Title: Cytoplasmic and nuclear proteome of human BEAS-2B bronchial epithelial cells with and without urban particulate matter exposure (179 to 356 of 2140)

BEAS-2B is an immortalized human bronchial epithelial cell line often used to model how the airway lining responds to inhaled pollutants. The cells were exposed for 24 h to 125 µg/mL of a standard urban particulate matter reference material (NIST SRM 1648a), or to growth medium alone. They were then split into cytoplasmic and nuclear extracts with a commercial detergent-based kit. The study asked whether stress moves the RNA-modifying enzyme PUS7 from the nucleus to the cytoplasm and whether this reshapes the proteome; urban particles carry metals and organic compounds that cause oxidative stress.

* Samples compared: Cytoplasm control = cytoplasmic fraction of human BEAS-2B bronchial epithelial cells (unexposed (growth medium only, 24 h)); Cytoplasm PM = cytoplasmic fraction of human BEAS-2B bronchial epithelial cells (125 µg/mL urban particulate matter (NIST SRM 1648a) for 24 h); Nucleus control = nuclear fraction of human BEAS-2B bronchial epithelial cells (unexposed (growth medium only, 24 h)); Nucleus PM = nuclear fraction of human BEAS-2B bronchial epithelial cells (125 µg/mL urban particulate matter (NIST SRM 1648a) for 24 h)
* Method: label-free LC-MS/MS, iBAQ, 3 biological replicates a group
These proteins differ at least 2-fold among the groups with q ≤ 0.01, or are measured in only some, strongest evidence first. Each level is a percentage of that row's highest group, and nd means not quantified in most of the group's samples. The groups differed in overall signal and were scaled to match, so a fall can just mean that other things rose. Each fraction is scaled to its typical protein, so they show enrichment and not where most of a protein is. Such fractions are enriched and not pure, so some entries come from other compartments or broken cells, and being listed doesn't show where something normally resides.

CAPN1 (Calpain-1 catalytic subunit): Cytoplasm control = 100, Cytoplasm PM = 66, Nucleus control = 3, Nucleus PM = 5; MPG (DNA-3-methyladenine glycosylase): Cytoplasm control = nd, Cytoplasm PM = 2, Nucleus control = 100, Nucleus PM = 72; TGFBI (Transforming growth factor-beta-induced protein ig-h3): Cytoplasm control = nd, Cytoplasm PM = 2, Nucleus control = 4, Nucleus PM = 100; HNRNPD (Heterogeneous nuclear ribonucleoprotein D0): Cytoplasm control = 6, Cytoplasm PM = 7, Nucleus control = 84, Nucleus PM = 100; PNN (Pinin): Cytoplasm control = 3, Cytoplasm PM = 3, Nucleus control = 51, Nucleus PM = 100; ILF3 (Interleukin enhancer-binding factor 3): Cytoplasm control = 7, Cytoplasm PM = 8, Nucleus control = 80, Nucleus PM = 100; SUN2 (SUN domain-containing protein 2): Cytoplasm control = 6, Cytoplasm PM = 5, Nucleus control = 100, Nucleus PM = 65; PUF60 (Poly(U)-binding-splicing factor PUF60): Cytoplasm control = 8, Cytoplasm PM = 9, Nucleus control = 100, Nucleus PM = 92; CPSF2 (Cleavage and polyadenylation specificity factor subunit 2): Cytoplasm control = 2, Cytoplasm PM = nd, Nucleus control = 96, Nucleus PM = 100; RSRC2 (Arginine/serine-rich coiled-coil protein 2): Cytoplasm control = nd, Cytoplasm PM = 3, Nucleus control = 100, Nucleus PM = 41; SRSF11 (Serine/arginine-rich splicing factor 11): Cytoplasm control = 5, Cytoplasm PM = 4, Nucleus control = 100, Nucleus PM = 85; LYAR (Cell growth-regulating nucleolar protein): Cytoplasm control = nd, Cytoplasm PM = 3, Nucleus control = 85, Nucleus PM = 100.
PLRG1 (Pleiotropic regulator 1): Cytoplasm control = nd, Cytoplasm PM = 3, Nucleus control = 100, Nucleus PM = 92; INTS14 (Integrator complex subunit 14): Cytoplasm control = nd, Cytoplasm PM = 2, Nucleus control = 100, Nucleus PM = 98; SERPINB5 (Serpin B5): Cytoplasm control = 79, Cytoplasm PM = 100, Nucleus control = 4, Nucleus PM = 5; UACA (Uveal autoantigen with coiled-coil domains and ankyrin repeats): Cytoplasm control = 2, Cytoplasm PM = nd, Nucleus control = 100, Nucleus PM = 92; PRPF19 (Pre-mRNA-processing factor 19): Cytoplasm control = 2, Cytoplasm PM = 4, Nucleus control = 100, Nucleus PM = 94; PCYOX1 (Prenylcysteine oxidase 1): Cytoplasm control = 100, Cytoplasm PM = 87, Nucleus control = 7, Nucleus PM = 3; FH (Fumarate hydratase, mitochondrial): Cytoplasm control = 74, Cytoplasm PM = 100, Nucleus control = 4, Nucleus PM = 6; SKA3 (Spindle and kinetochore-associated protein 3): Cytoplasm control = 3, Cytoplasm PM = 8, Nucleus control = 100, Nucleus PM = 44; GTPBP4 (GTP-binding protein 4): Cytoplasm control = 2, Cytoplasm PM = 3, Nucleus control = 81, Nucleus PM = 100; KHSRP (Far upstream element-binding protein 2): Cytoplasm control = 2, Cytoplasm PM = 7, Nucleus control = 74, Nucleus PM = 100; XPOT (Exportin-T): Cytoplasm control = 81, Cytoplasm PM = 100, Nucleus control = 4, Nucleus PM = 17; YAF2 (YY1-associated factor 2): Cytoplasm control = nd, Cytoplasm PM = 3, Nucleus control = 100, Nucleus PM = 84.
STMN1 (Stathmin): Cytoplasm control = 88, Cytoplasm PM = 100, Nucleus control = 2, Nucleus PM = 3; ADSL (Adenylosuccinate lyase): Cytoplasm control = 85, Cytoplasm PM = 100, Nucleus control = 3, Nucleus PM = 19; CNDP2 (Cytosolic non-specific dipeptidase): Cytoplasm control = 90, Cytoplasm PM = 100, Nucleus control = 4, Nucleus PM = 7; NLE1 (Notchless protein homolog 1): Cytoplasm control = 5, Cytoplasm PM = 6, Nucleus control = 60, Nucleus PM = 100; TRA2A (Transformer-2 protein homolog alpha): Cytoplasm control = 3, Cytoplasm PM = 4, Nucleus control = 53, Nucleus PM = 100; HNRNPH3 (Heterogeneous nuclear ribonucleoprotein H3): Cytoplasm control = 2, Cytoplasm PM = 1, Nucleus control = 26, Nucleus PM = 100; AHNAK (Neuroblast differentiation-associated protein AHNAK): Cytoplasm control = 7, Cytoplasm PM = 5, Nucleus control = 100, Nucleus PM = 52; KANK2 (KN motif and ankyrin repeat domain-containing protein 2): Cytoplasm control = 4, Cytoplasm PM = 1, Nucleus control = 100, Nucleus PM = 51; RPS13 (Small ribosomal subunit protein uS15): Cytoplasm control = 100, Cytoplasm PM = 85, Nucleus control = 6, Nucleus PM = 3; CMPK1 (UMP-CMP kinase): Cytoplasm control = 94, Cytoplasm PM = 100, Nucleus control = 5, Nucleus PM = 4; SF3B2 (Splicing factor 3B subunit 2): Cytoplasm control = 8, Cytoplasm PM = 8, Nucleus control = 79, Nucleus PM = 100; TFCP2 (Alpha-globin transcription factor CP2): Cytoplasm control = nd, Cytoplasm PM = 3, Nucleus control = 70, Nucleus PM = 100.
GARS1 (Glycine--tRNA ligase): Cytoplasm control = 54, Cytoplasm PM = 100, Nucleus control = 6, Nucleus PM = 18; MED4 (Mediator of RNA polymerase II transcription subunit 4): Cytoplasm control = 2, Cytoplasm PM = 2, Nucleus control = 98, Nucleus PM = 100; RBM4 (RNA-binding protein 4): Cytoplasm control = 7, Cytoplasm PM = 2, Nucleus control = 68, Nucleus PM = 100; MYO1B (Unconventional myosin-Ib): Cytoplasm control = 8, Cytoplasm PM = 2, Nucleus control = 50, Nucleus PM = 100; NOL7 (U3 small nucleolar RNA-associated protein NOL7): Cytoplasm control = 2, Cytoplasm PM = 8, Nucleus control = 100, Nucleus PM = 37; DNM2 (Dynamin-2): Cytoplasm control = 9, Cytoplasm PM = 7, Nucleus control = 93, Nucleus PM = 100; AATF (Protein AATF): Cytoplasm control = nd, Cytoplasm PM = 3, Nucleus control = 100, Nucleus PM = 68; HNRNPH1 (Heterogeneous nuclear ribonucleoprotein H): Cytoplasm control = 7, Cytoplasm PM = 7, Nucleus control = 76, Nucleus PM = 100; EXOSC4 (Exosome complex component RRP41): Cytoplasm control = 6, Cytoplasm PM = 7, Nucleus control = 100, Nucleus PM = 99; ADD3 (Gamma-adducin): Cytoplasm control = 5, Cytoplasm PM = 3, Nucleus control = 100, Nucleus PM = 78; RFC5 (Replication factor C subunit 5): Cytoplasm control = 7, Cytoplasm PM = 9, Nucleus control = 100, Nucleus PM = 68; NUP214 (Nuclear pore complex protein Nup214): Cytoplasm control = 2, Cytoplasm PM = 6, Nucleus control = 100, Nucleus PM = 73.
MLH1 (DNA mismatch repair protein Mlh1): Cytoplasm control = 4, Cytoplasm PM = 2, Nucleus control = 100, Nucleus PM = 96; KRI1 (Protein KRI1 homolog): Cytoplasm control = nd, Cytoplasm PM = 1, Nucleus control = 100, Nucleus PM = 46; NUP160 (Nuclear pore complex protein Nup160): Cytoplasm control = 5, Cytoplasm PM = 3, Nucleus control = 100, Nucleus PM = 48; KIF2C (Kinesin-like protein KIF2C): Cytoplasm control = 3, Cytoplasm PM = 5, Nucleus control = 100, Nucleus PM = 49; RRP12 (RRP12-like protein): Cytoplasm control = 3, Cytoplasm PM = 3, Nucleus control = 100, Nucleus PM = 100; ARHGAP1 (Rho GTPase-activating protein 1): Cytoplasm control = 100, Cytoplasm PM = 94, Nucleus control = 4, Nucleus PM = 4; ACACA (Acetyl-CoA carboxylase 1): Cytoplasm control = 100, Cytoplasm PM = 85, Nucleus control = 3, Nucleus PM = 6; PSAT1 (Phosphoserine aminotransferase): Cytoplasm control = 25, Cytoplasm PM = 100, Nucleus control = 4, Nucleus PM = 13; FUS (RNA-binding protein FUS): Cytoplasm control = 3, Cytoplasm PM = 5, Nucleus control = 58, Nucleus PM = 100; RBM28 (RNA-binding protein 28): Cytoplasm control = 2, Cytoplasm PM = 4, Nucleus control = 73, Nucleus PM = 100; CELF1 (CUGBP Elav-like family member 1): Cytoplasm control = 4, Cytoplasm PM = 3, Nucleus control = 81, Nucleus PM = 100; CDC73 (Parafibromin): Cytoplasm control = 5, Cytoplasm PM = 3, Nucleus control = 89, Nucleus PM = 100.
PRKCSH (Glucosidase 2 subunit beta): Cytoplasm control = 91, Cytoplasm PM = 100, Nucleus control = 7, Nucleus PM = 11; SRSF10/SRSF12 (Serine/arginine-rich splicing factor 10): Cytoplasm control = nd, Cytoplasm PM = 2, Nucleus control = 51, Nucleus PM = 100; PTBP1 (Polypyrimidine tract-binding protein 1): Cytoplasm control = 5, Cytoplasm PM = 7, Nucleus control = 67, Nucleus PM = 100; H1-1 (Histone H1.1): Cytoplasm control = nd, Cytoplasm PM = 2, Nucleus control = 95, Nucleus PM = 100; UGDH (UDP-glucose 6-dehydrogenase): Cytoplasm control = 84, Cytoplasm PM = 100, Nucleus control = 4, Nucleus PM = 24; CDC16 (Cell division cycle protein 16 homolog): Cytoplasm control = 4, Cytoplasm PM = 4, Nucleus control = 78, Nucleus PM = 100; SF3A3 (Splicing factor 3A subunit 3): Cytoplasm control = 7, Cytoplasm PM = 7, Nucleus control = 77, Nucleus PM = 100; SAR1B (Small COPII coat GTPase SAR1B): Cytoplasm control = 100, Cytoplasm PM = 93, Nucleus control = 2, Nucleus PM = 11; NCAPG2 (Condensin-2 complex subunit G2): Cytoplasm control = 2, Cytoplasm PM = 2, Nucleus control = 100, Nucleus PM = 73; WDR5 (WD repeat-containing protein 5): Cytoplasm control = nd, Cytoplasm PM = 3, Nucleus control = 82, Nucleus PM = 100; BMS1 (Ribosome biogenesis protein BMS1 homolog): Cytoplasm control = nd, Cytoplasm PM = 3, Nucleus control = 83, Nucleus PM = 100; NPM1 (Nucleophosmin): Cytoplasm control = 9, Cytoplasm PM = 11, Nucleus control = 88, Nucleus PM = 100.
SLC25A24 (Mitochondrial adenyl nucleotide antiporter SLC25A24): Cytoplasm control = 100, Cytoplasm PM = 82, Nucleus control = 4, Nucleus PM = 6; SRSF1 (Serine/arginine-rich splicing factor 1): Cytoplasm control = 7, Cytoplasm PM = 10, Nucleus control = 78, Nucleus PM = 100; PHGDH (D-3-phosphoglycerate dehydrogenase): Cytoplasm control = 42, Cytoplasm PM = 100, Nucleus control = 5, Nucleus PM = 16; IWS1 (Protein IWS1 homolog): Cytoplasm control = 3, Cytoplasm PM = 2, Nucleus control = 100, Nucleus PM = 95; NT5C2 (Cytosolic purine 5'-nucleotidase): Cytoplasm control = 88, Cytoplasm PM = 100, Nucleus control = 3, Nucleus PM = nd; IDI1 (Isopentenyl-diphosphate Delta-isomerase 1): Cytoplasm control = 100, Cytoplasm PM = 94, Nucleus control = 5, Nucleus PM = 11; HDAC1 (Histone deacetylase 1): Cytoplasm control = 3, Cytoplasm PM = nd, Nucleus control = 100, Nucleus PM = 85; SAR1A (Small COPII coat GTPase SAR1A): Cytoplasm control = 100, Cytoplasm PM = 77, Nucleus control = 4, Nucleus PM = 9; SF3B3 (Splicing factor 3B subunit 3): Cytoplasm control = 10, Cytoplasm PM = 10, Nucleus control = 84, Nucleus PM = 100; LIMCH1 (LIM and calponin homology domains-containing protein 1): Cytoplasm control = 8, Cytoplasm PM = 3, Nucleus control = 55, Nucleus PM = 100; PRP4K (Serine/threonine-protein kinase PRP4 homolog): Cytoplasm control = nd, Cytoplasm PM = 2, Nucleus control = 83, Nucleus PM = 100; ATP6AP1 (V-type proton ATPase subunit S1): Cytoplasm control = 100, Cytoplasm PM = 43, Nucleus control = 3, Nucleus PM = 9.
KAT7 (Histone acetyltransferase KAT7): Cytoplasm control = nd, Cytoplasm PM = 1, Nucleus control = 100, Nucleus PM = 100; UTP18 (U3 small nucleolar RNA-associated protein 18 homolog): Cytoplasm control = nd, Cytoplasm PM = 2, Nucleus control = 100, Nucleus PM = 61; MAD1L1 (Mitotic spindle assembly checkpoint protein MAD1): Cytoplasm control = 1, Cytoplasm PM = 32, Nucleus control = 100, Nucleus PM = 26; PSMD5 (26S proteasome non-ATPase regulatory subunit 5): Cytoplasm control = 100, Cytoplasm PM = 98, Nucleus control = 3, Nucleus PM = 7; PRPF4 (U4/U6 small nuclear ribonucleoprotein Prp4): Cytoplasm control = 5, Cytoplasm PM = 8, Nucleus control = 100, Nucleus PM = 83; PML (Protein PML): Cytoplasm control = 3, Cytoplasm PM = 4, Nucleus control = 100, Nucleus PM = 51; CIT (Citron Rho-interacting kinase): Cytoplasm control = 4, Cytoplasm PM = 2, Nucleus control = 79, Nucleus PM = 100; DYNC1H1 (Cytoplasmic dynein 1 heavy chain 1): Cytoplasm control = 11, Cytoplasm PM = 14, Nucleus control = 94, Nucleus PM = 100; CCNB1 (G2/mitotic-specific cyclin-B1): Cytoplasm control = 7, Cytoplasm PM = 11, Nucleus control = 99, Nucleus PM = 100; PRDX6 (Peroxiredoxin-6): Cytoplasm control = 83, Cytoplasm PM = 100, Nucleus control = 8, Nucleus PM = 10; AHSA1 (Activator of 90 kDa heat shock protein ATPase homolog 1): Cytoplasm control = 43, Cytoplasm PM = 100, Nucleus control = 3, Nucleus PM = 3; SARNP (SAP domain-containing ribonucleoprotein): Cytoplasm control = 4, Cytoplasm PM = 7, Nucleus control = 71, Nucleus PM = 100.
RPS10/RPS10P5 (Small ribosomal subunit protein eS10): Cytoplasm control = 100, Cytoplasm PM = 85, Nucleus control = 8, Nucleus PM = 7; XRN2 (5'-3' exoribonuclease 2): Cytoplasm control = 7, Cytoplasm PM = 8, Nucleus control = 100, Nucleus PM = 98; CSRP1 (Cysteine and glycine-rich protein 1): Cytoplasm control = 8, Cytoplasm PM = 9, Nucleus control = 93, Nucleus PM = 100; PDXK (Pyridoxal kinase): Cytoplasm control = 88, Cytoplasm PM = 100, Nucleus control = 7, Nucleus PM = 11; PPWD1 (Peptidylprolyl isomerase domain and WD repeat-containing protein 1): Cytoplasm control = 2, Cytoplasm PM = 2, Nucleus control = 86, Nucleus PM = 100; RBM39 (RNA-binding protein 39): Cytoplasm control = 7, Cytoplasm PM = 8, Nucleus control = 100, Nucleus PM = 49; RFC4 (Replication factor C subunit 4): Cytoplasm control = 3, Cytoplasm PM = 4, Nucleus control = 100, Nucleus PM = 91; TBC1D10A (TBC1 domain family member 10A): Cytoplasm control = 5, Cytoplasm PM = 6, Nucleus control = 87, Nucleus PM = 100; ANAPC7 (Anaphase-promoting complex subunit 7): Cytoplasm control = 5, Cytoplasm PM = 4, Nucleus control = 90, Nucleus PM = 100; PGM2 (Phosphopentomutase): Cytoplasm control = 81, Cytoplasm PM = 100, Nucleus control = 4, Nucleus PM = 5; PAF1 (RNA polymerase II-associated factor 1 homolog): Cytoplasm control = 5, Cytoplasm PM = 10, Nucleus control = 100, Nucleus PM = 79; TPD52L2 (Tumor protein D54): Cytoplasm control = 72, Cytoplasm PM = 100, Nucleus control = 5, Nucleus PM = 7.
ORC2 (Origin recognition complex subunit 2): Cytoplasm control = 2, Cytoplasm PM = nd, Nucleus control = 99, Nucleus PM = 100; DIS3 (Exosome complex exonuclease RRP44): Cytoplasm control = 6, Cytoplasm PM = 12, Nucleus control = 100, Nucleus PM = 89; GRHPR (Glyoxylate reductase/hydroxypyruvate reductase): Cytoplasm control = 83, Cytoplasm PM = 100, Nucleus control = 4, Nucleus PM = 7; PHC2 (Polyhomeotic-like protein 2): Cytoplasm control = 3, Cytoplasm PM = nd, Nucleus control = 100, Nucleus PM = 64; NUP133 (Nuclear pore complex protein Nup133): Cytoplasm control = 4, Cytoplasm PM = 3, Nucleus control = 100, Nucleus PM = 59; GSS (Glutathione synthetase): Cytoplasm control = 53, Cytoplasm PM = 100, Nucleus control = 8, Nucleus PM = 4; NDC80 (Kinetochore protein NDC80 homolog): Cytoplasm control = 7, Cytoplasm PM = 8, Nucleus control = 100, Nucleus PM = 77; RING1 (E3 ubiquitin-protein ligase RING1): Cytoplasm control = nd, Cytoplasm PM = 3, Nucleus control = 67, Nucleus PM = 100; TNFAIP8L3 (Tumor necrosis factor alpha-induced protein 8-like protein 3): Cytoplasm control = 100, Cytoplasm PM = 68, Nucleus control = 14, Nucleus PM = 6; FTSJ3 (pre-rRNA 2'-O-ribose RNA methyltransferase FTSJ3): Cytoplasm control = 4, Cytoplasm PM = 10, Nucleus control = 100, Nucleus PM = 80; MYO1C (Unconventional myosin-Ic): Cytoplasm control = 25, Cytoplasm PM = 6, Nucleus control = 66, Nucleus PM = 100; NUCB1 (Nucleobindin-1): Cytoplasm control = 100, Cytoplasm PM = 70, Nucleus control = 12, Nucleus PM = 4.
TOR1AIP1 (Torsin-1A-interacting protein 1): Cytoplasm control = 8, Cytoplasm PM = 9, Nucleus control = 100, Nucleus PM = 82; ALDH1A3 (Retinaldehyde dehydrogenase 3): Cytoplasm control = 65, Cytoplasm PM = 100, Nucleus control = 4, Nucleus PM = 14; CIAPIN1 (Anamorsin): Cytoplasm control = 46, Cytoplasm PM = 100, Nucleus control = 2, Nucleus PM = nd; H1-3 (Histone H1.3): Cytoplasm control = nd, Cytoplasm PM = 3, Nucleus control = 77, Nucleus PM = 100; BUB3 (Mitotic checkpoint protein BUB3): Cytoplasm control = 8, Cytoplasm PM = 10, Nucleus control = 100, Nucleus PM = 93; RFC3 (Replication factor C subunit 3): Cytoplasm control = 8, Cytoplasm PM = 8, Nucleus control = 90, Nucleus PM = 100; RCC2 (Protein RCC2): Cytoplasm control = 8, Cytoplasm PM = 7, Nucleus control = 100, Nucleus PM = 80; TRIM28 (Transcription intermediary factor 1-beta): Cytoplasm control = 13, Cytoplasm PM = 14, Nucleus control = 100, Nucleus PM = 91; FNTA (Protein farnesyltransferase/geranylgeranyltransferase type-1 subunit alpha): Cytoplasm control = 100, Cytoplasm PM = 75, Nucleus control = 7, Nucleus PM = 6; SERPINB6 (Serpin B6): Cytoplasm control = 100, Cytoplasm PM = 82, Nucleus control = 8, Nucleus PM = 5; PSMC5 (26S proteasome regulatory subunit 8): Cytoplasm control = 100, Cytoplasm PM = 88, Nucleus control = 10, Nucleus PM = 9; LAP3 (Cytosol aminopeptidase): Cytoplasm control = 86, Cytoplasm PM = 100, Nucleus control = 4, Nucleus PM = 7.
DHX38 (Pre-mRNA-splicing factor ATP-dependent RNA helicase PRP16): Cytoplasm control = 5, Cytoplasm PM = 6, Nucleus control = 100, Nucleus PM = 79; DTYMK (Thymidylate kinase): Cytoplasm control = 100, Cytoplasm PM = 86, Nucleus control = nd, Nucleus PM = 3; ASNS (Asparagine synthetase [glutamine-hydrolyzing]): Cytoplasm control = 5, Cytoplasm PM = 100, Nucleus control = nd, Nucleus PM = 10; MYO18A (Unconventional myosin-XVIIIa): Cytoplasm control = 4, Cytoplasm PM = nd, Nucleus control = 90, Nucleus PM = 100; RRP9 (U3 small nucleolar RNA-interacting protein 2): Cytoplasm control = 3, Cytoplasm PM = 4, Nucleus control = 100, Nucleus PM = 94; SUMO1 (Small ubiquitin-related modifier 1): Cytoplasm control = 6, Cytoplasm PM = 2, Nucleus control = 100, Nucleus PM = 96; UGP2 (UTP--glucose-1-phosphate uridylyltransferase): Cytoplasm control = 100, Cytoplasm PM = 77, Nucleus control = 3, Nucleus PM = 6; ERO1A (ERO1-like protein alpha): Cytoplasm control = 92, Cytoplasm PM = 100, Nucleus control = 8, Nucleus PM = 4; DBN1 (Drebrin): Cytoplasm control = 7, Cytoplasm PM = 6, Nucleus control = 76, Nucleus PM = 100; BCLAF1 (Bcl-2-associated transcription factor 1): Cytoplasm control = 3, Cytoplasm PM = 6, Nucleus control = 78, Nucleus PM = 100; MFAP1 (Microfibrillar-associated protein 1): Cytoplasm control = 8, Cytoplasm PM = 6, Nucleus control = 100, Nucleus PM = 89; GPKOW (G-patch domain and KOW motifs-containing protein): Cytoplasm control = 9, Cytoplasm PM = 4, Nucleus control = 71, Nucleus PM = 100.
ITGB1 (Integrin beta-1): Cytoplasm control = 88, Cytoplasm PM = 100, Nucleus control = 14, Nucleus PM = 9; ITSN1 (Intersectin-1): Cytoplasm control = 4, Cytoplasm PM = nd, Nucleus control = 58, Nucleus PM = 100; DDX46 (Probable ATP-dependent RNA helicase DDX46): Cytoplasm control = 9, Cytoplasm PM = 10, Nucleus control = 100, Nucleus PM = 63; XPNPEP1 (Xaa-Pro aminopeptidase 1): Cytoplasm control = 100, Cytoplasm PM = 100, Nucleus control = 5, Nucleus PM = 8; MCAM (Cell surface glycoprotein MUC18): Cytoplasm control = 100, Cytoplasm PM = 66, Nucleus control = 15, Nucleus PM = 4; ATP1B3 (Sodium/potassium-transporting ATPase subunit beta-3): Cytoplasm control = 100, Cytoplasm PM = 76, Nucleus control = 10, Nucleus PM = 5; UCHL3 (Ubiquitin carboxyl-terminal hydrolase isozyme L3): Cytoplasm control = 100, Cytoplasm PM = 79, Nucleus control = 8, Nucleus PM = 12; SRM (Spermidine synthase): Cytoplasm control = 100, Cytoplasm PM = 99, Nucleus control = 10, Nucleus PM = 8; NUP188 (Nucleoporin NUP188): Cytoplasm control = 5, Cytoplasm PM = 2, Nucleus control = 100, Nucleus PM = 57; UBA6 (Ubiquitin-like modifier-activating enzyme 6): Cytoplasm control = 83, Cytoplasm PM = 100, Nucleus control = 5, Nucleus PM = 8; RNPEP (Aminopeptidase B): Cytoplasm control = 100, Cytoplasm PM = 98, Nucleus control = 7, Nucleus PM = 4; NPM3 (Nucleoplasmin-3): Cytoplasm control = 3, Cytoplasm PM = 17, Nucleus control = 81, Nucleus PM = 100.
ALDH9A1 (4-trimethylaminobutyraldehyde dehydrogenase): Cytoplasm control = 100, Cytoplasm PM = 94, Nucleus control = 5, Nucleus PM = 12; SPECC1L (Cytospin-A): Cytoplasm control = 3, Cytoplasm PM = nd, Nucleus control = 44, Nucleus PM = 100; WDR70 (WD repeat-containing protein 70): Cytoplasm control = 2, Cytoplasm PM = 1, Nucleus control = 54, Nucleus PM = 100; PPAT (Amidophosphoribosyltransferase): Cytoplasm control = 100, Cytoplasm PM = 78, Nucleus control = 6, Nucleus PM = 21; ARHGAP35 (Rho GTPase-activating protein 35): Cytoplasm control = 11, Cytoplasm PM = 5, Nucleus control = 100, Nucleus PM = 84; DYNC1LI1 (Cytoplasmic dynein 1 light intermediate chain 1): Cytoplasm control = 11, Cytoplasm PM = 11, Nucleus control = 100, Nucleus PM = 93; ZCCHC8 (Zinc finger CCHC domain-containing protein 8): Cytoplasm control = nd, Cytoplasm PM = 5, Nucleus control = 93, Nucleus PM = 100; CCAR2 (Cell cycle and apoptosis regulator protein 2): Cytoplasm control = 10, Cytoplasm PM = 13, Nucleus control = 100, Nucleus PM = 65; HEATR1 (HEAT repeat-containing protein 1): Cytoplasm control = nd, Cytoplasm PM = 2, Nucleus control = 88, Nucleus PM = 100; ARL1 (ADP-ribosylation factor-like protein 1): Cytoplasm control = 66, Cytoplasm PM = 100, Nucleus control = 8, Nucleus PM = 6; S100A6 (Protein S100-A6): Cytoplasm control = 100, Cytoplasm PM = 80, Nucleus control = 6, Nucleus PM = 6; CPAP (Centrosomal P4.1-associated protein): Cytoplasm control = 1, Cytoplasm PM = nd, Nucleus control = nd, Nucleus PM = 100.
PYGB (Glycogen phosphorylase, brain form): Cytoplasm control = 100, Cytoplasm PM = 96, Nucleus control = 10, Nucleus PM = 16; MTAP (S-methyl-5'-thioadenosine phosphorylase): Cytoplasm control = 100, Cytoplasm PM = 100, Nucleus control = 9, Nucleus PM = 10; SDAD1 (Protein SDA1 homolog): Cytoplasm control = 4, Cytoplasm PM = 3, Nucleus control = 100, Nucleus PM = 18; GSTO1 (Glutathione S-transferase omega-1): Cytoplasm control = 85, Cytoplasm PM = 100, Nucleus control = 8, Nucleus PM = 13; DDX55 (ATP-dependent RNA helicase DDX55): Cytoplasm control = nd, Cytoplasm PM = 5, Nucleus control = 100, Nucleus PM = 58; SMC1B (Structural maintenance of chromosomes protein 1B): Cytoplasm control = 5, Cytoplasm PM = 6, Nucleus control = 100, Nucleus PM = 75; PGAM1 (Phosphoglycerate mutase 1): Cytoplasm control = 100, Cytoplasm PM = 83, Nucleus control = 8, Nucleus PM = 9; ILK (Scaffold protein ILK): Cytoplasm control = 12, Cytoplasm PM = 6, Nucleus control = 100, Nucleus PM = 98; MRI1 (Methylthioribose-1-phosphate isomerase): Cytoplasm control = 100, Cytoplasm PM = 77, Nucleus control = 4, Nucleus PM = nd; ERAP1 (Endoplasmic reticulum aminopeptidase 1): Cytoplasm control = 86, Cytoplasm PM = 100, Nucleus control = 4, Nucleus PM = 6.